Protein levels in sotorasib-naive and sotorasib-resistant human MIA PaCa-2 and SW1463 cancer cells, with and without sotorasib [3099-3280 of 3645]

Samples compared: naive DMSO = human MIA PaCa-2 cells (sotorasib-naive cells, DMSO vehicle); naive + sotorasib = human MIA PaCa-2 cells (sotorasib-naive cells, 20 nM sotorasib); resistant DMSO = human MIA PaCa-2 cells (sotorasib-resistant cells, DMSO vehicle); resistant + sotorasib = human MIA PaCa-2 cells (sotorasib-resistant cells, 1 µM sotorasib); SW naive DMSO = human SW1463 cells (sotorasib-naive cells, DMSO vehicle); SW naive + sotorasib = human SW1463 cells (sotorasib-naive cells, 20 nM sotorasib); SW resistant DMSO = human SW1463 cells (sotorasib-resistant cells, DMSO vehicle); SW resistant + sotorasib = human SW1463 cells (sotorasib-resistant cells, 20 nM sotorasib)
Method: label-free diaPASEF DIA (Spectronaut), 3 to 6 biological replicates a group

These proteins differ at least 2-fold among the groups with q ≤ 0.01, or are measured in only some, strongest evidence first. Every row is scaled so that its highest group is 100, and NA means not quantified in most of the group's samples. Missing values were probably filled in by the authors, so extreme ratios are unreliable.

symbol,naive DMSO,naive + sotorasib,resistant DMSO,resistant + sotorasib,SW naive DMSO,SW naive + sotorasib,SW resistant DMSO,SW resistant + sotorasib
CHD7,68,45,73,52,88,72,100,82
HEXB,37,34,33,45,44,100,44,50
MGRN1,40,68,51,100,38,44,41,44
CPSF3,100,69,93,64,58,50,55,55
SF3B3,100,65,89,69,46,69,41,42
TMC5,43,54,45,56,70,75,84,100
NCOR1,97,63,100,66,53,57,60,47
OAT,100,68,89,81,43,47,45,53
PAPSS1,39,65,39,61,100,89,93,100
AVEN,44,49,45,52,81,100,92,93
RMC1,48,46,52,65,95,57,94,100
LGALSL,34,59,39,79,77,63,100,94
MORF4L2,100,44,99,51,71,45,62,52
TARBP1,58,48,57,46,89,60,100,99
TMED2,52,47,40,41,100,63,73,71
NUFIP2,92,58,100,62,51,57,76,42
DHX33,98,54,100,47,45,34,47,46
THOC1,100,68,96,85,43,49,40,39
SDF2,87,76,100,96,40,38,42,43
ERP44,45,55,51,65,94,100,71,92
SEMA4C,88,100,59,93,31,54,42,44
ARNT,67,99,100,60,37,34,37,34
TOX4,96,77,100,99,44,99,56,33
ZNF618,41,100,47,99,37,58,59,41
RCC2,50,48,50,31,80,100,72,85
ZC3H14,86,51,100,46,37,47,42,33
NEK9,51,91,45,75,86,100,77,75
PC,47,66,46,100,66,60,62,70
FDFT1,53,42,49,48,100,58,84,100
SLC39A3,96,76,98,100,44,31,51,53
ISCA1,100,96,97,79,49,38,41,55
COL2A1,56,79,60,100,46,44,41,41
PIAS2,74,89,100,80,54,46,50,56
FAM111B,70,36,74,34,94,34,100,89
RRAGB,57,72,53,100,41,45,41,44
MAP3K2,69,100,64,93,47,38,45,51
NUP153,78,54,100,60,39,56,44,37
DCAF5,49,58,47,51,98,74,67,100
SIRT1,100,83,96,82,44,45,46,42
EEF2,100,89,89,72,48,44,55,57
BCL7B,64,37,62,33,73,100,76,69
RFFL,100,49,63,38,44,38,41,48
OSBPL5,49,66,56,100,51,41,58,58
CYBC1,47,66,49,100,40,37,34,41
TMEM41B,49,40,50,46,100,82,71,84
PNPLA2,75,100,60,78,44,33,44,42
FAM83B,47,57,44,56,79,100,86,85
C11orf68,80,77,100,61,43,43,39,45
SERPINB8,88,100,81,44,35,48,31,34
ZNF574,86,83,100,87,57,46,48,53
POFUT1,100,87,99,94,59,39,58,64
RPL15,100,75,88,62,54,36,38,41
ABT1,100,54,77,50,46,37,42,46
ALG11,34,35,34,40,67,61,88,100
CELF1,100,66,96,54,50,51,51,53
GOLPH3,50,55,50,61,91,88,89,100
DNAJA2,100,91,91,74,58,45,53,54
KATNA1,73,52,64,36,100,53,82,79
PNN,100,51,95,47,46,40,41,36
SH3KBP1,50,44,38,56,51,71,100,57
TUBB4B,86,86,90,100,43,61,53,51
ANAPC10,86,70,100,88,64,39,62,58
HIBCH,51,64,49,89,91,97,82,100
IRF2BP1,74,56,70,49,92,99,100,92
SRPK1,100,67,83,58,67,46,63,65
MAP3K20,49,46,42,38,100,71,85,93
VPS52,39,60,37,55,100,77,90,98
NSF,44,58,46,62,89,100,87,94
B4E1Z4,37,46,41,50,75,100,68,60
HEATR1,95,69,100,63,48,38,45,44
ENTPD4,45,56,49,100,35,48,42,41
PRMT9,40,73,47,100,33,44,43,40
OTUB2,54,34,53,41,70,57,84,100
MAPK8IP3,35,51,32,48,38,67,75,100
GNL3,100,51,95,48,40,39,47,46
ARMC6,100,99,80,71,46,41,55,53
SMARCA4,100,51,90,50,86,73,79,84
SLC9A1,50,51,42,60,63,97,100,92
CANX,53,49,48,54,93,100,77,73
ROCK2,51,52,51,49,100,81,82,92
MYL9,41,56,42,74,100,64,82,80
CENPQ,97,36,100,34,38,38,40,36
SRPK2,94,100,77,77,46,47,53,41
SLC35F2,100,43,76,37,97,72,96,94
TTC28,55,100,53,88,43,49,40,41
SUMO1,86,85,100,85,37,72,43,42
RTCA,36,51,32,50,72,100,83,76
CCDC51,70,43,64,46,100,76,92,92
POLR3H,58,44,51,44,94,88,100,85
ZFYVE26,52,100,54,89,53,49,51,54
SCRIB,53,48,54,53,72,100,87,77
XPO7,84,100,68,83,48,47,46,48
DONSON,59,46,100,57,42,48,49,40
RNF25,84,100,92,75,44,37,62,40
ZNF185,41,36,41,40,41,42,100,78
LMNB2,92,66,100,74,34,60,37,35
USP15,58,64,48,52,100,92,84,85
CAPN2,80,100,52,77,38,37,42,39
SQOR,38,63,41,100,79,80,89,97
TOPORS,79,60,100,62,46,46,40,40
DENND11,39,77,42,81,67,100,76,88
PCYT2,36,50,35,46,100,82,84,88
DHRS13,42,44,43,50,80,69,94,100
ZNF346,82,93,100,97,50,43,48,47
NUAK2,39,32,38,39,83,92,50,100
VPS33B,44,67,44,72,92,81,89,100
PIN4,32,63,38,62,87,83,100,98
TMOD3,41,45,47,41,61,100,79,64
TNFRSF10B,93,55,100,51,36,32,56,59
CLASP1,73,91,71,100,62,44,54,60
LIN9,81,52,100,67,55,42,65,47
EXOSC10,100,51,79,44,47,39,43,43
H4C1,100,75,84,90,33,45,39,43
UBE2G1,61,100,57,96,38,47,40,35
UTP6,100,62,88,59,43,40,40,42
LGALS8,100,91,90,99,46,45,40,36
SVIL,93,78,100,87,49,46,63,54
DCTPP1,55,44,64,40,57,49,100,67
SLC7A8,41,42,38,48,65,72,78,100
PHIP,87,58,100,57,52,48,50,51
HSDL2,53,61,60,100,38,47,43,44
SAPCD2,65,40,100,40,80,47,93,73
SH3BP2,39,44,36,53,100,69,97,84
H2AC11/H2AC12/H2AC14/…,84,49,100,56,33,51,36,42
PRPF31,100,66,88,70,52,51,46,49
GOPC,76,91,78,100,65,49,60,54
DGKQ,42,40,39,46,72,67,71,100
TANC1,75,100,65,78,48,48,48,47
SPAG5,93,52,100,56,41,37,41,37
DNAJC15,100,41,94,44,81,58,94,79
ANK2,52,83,55,100,47,52,52,49
CENPP,85,41,100,36,50,53,51,38
EHD3,50,45,52,53,86,98,100,98
KDM4B,68,96,74,100,58,50,48,58
UXS1,72,74,83,100,55,43,49,56
THOC5,100,70,91,71,47,40,43,46
NECAP2,70,100,60,94,42,46,45,44
TTK,96,53,100,42,52,49,48,53
ZNF768,75,67,100,65,42,45,34,35
TPD52L2,36,43,51,52,67,100,89,59
LEO1,100,75,94,77,48,60,50,44
CCM2,63,92,67,100,49,69,63,33
COMMD7,37,69,36,75,100,86,92,92
AKAP8L,100,66,80,66,40,44,41,44
HSPH1,71,47,60,36,85,85,100,91
SH3GL1,100,94,86,85,45,46,51,42
RFWD3,90,51,100,51,50,59,46,52
BRAP,44,59,39,59,100,68,88,91
AHCYL1,84,100,64,75,50,61,46,48
SLC25A29,55,72,57,100,34,57,41,44
SRSF10,100,79,91,82,53,37,46,60
SPOUT1,94,61,100,45,56,39,45,52
HSPA2,65,100,69,92,54,49,43,54
TMED3,45,39,47,44,91,76,75,100
ZNF592,86,55,100,56,39,41,34,41
PDP1,48,44,39,55,65,67,90,100
KRI1,100,61,88,67,44,44,47,38
SDC1,53,41,67,55,87,85,100,81
KDELR1,91,93,65,100,50,34,35,42
ABCC6,59,42,62,49,89,71,67,100
PHKA1,59,100,54,76,46,41,40,41
HMGCS1,47,44,41,36,100,76,89,84
BANP,100,92,81,100,47,66,51,60
UTP15,100,70,92,65,47,37,49,48
WDR44,50,98,52,100,45,45,42,37
SEMA4G,51,44,47,44,87,100,77,72
HNRNPA2B1,100,72,86,69,43,45,35,43
NABP2,65,54,72,40,93,97,86,100
U2AF2,93,68,100,69,47,59,40,46
MEPCE,100,85,98,68,64,37,60,61
PHF21A,60,100,52,72,44,49,47,40
KNOP1,82,57,83,45,76,90,100,70
SEC22A,92,100,90,78,48,51,45,48
NHSL1,48,51,44,54,92,90,100,68
ESF1,91,49,100,41,48,41,47,40
TBP,97,75,100,64,56,63,49,49
NUBPL,40,51,44,61,100,92,70,80
LDLRAP1,41,62,45,59,90,64,87,100
ZIC2,50,42,52,45,82,65,90,100
TAF9,86,50,100,41,47,48,48,50
MTRF1L,87,71,100,79,43,59,40,52
OSGEP,45,60,36,52,82,100,71,68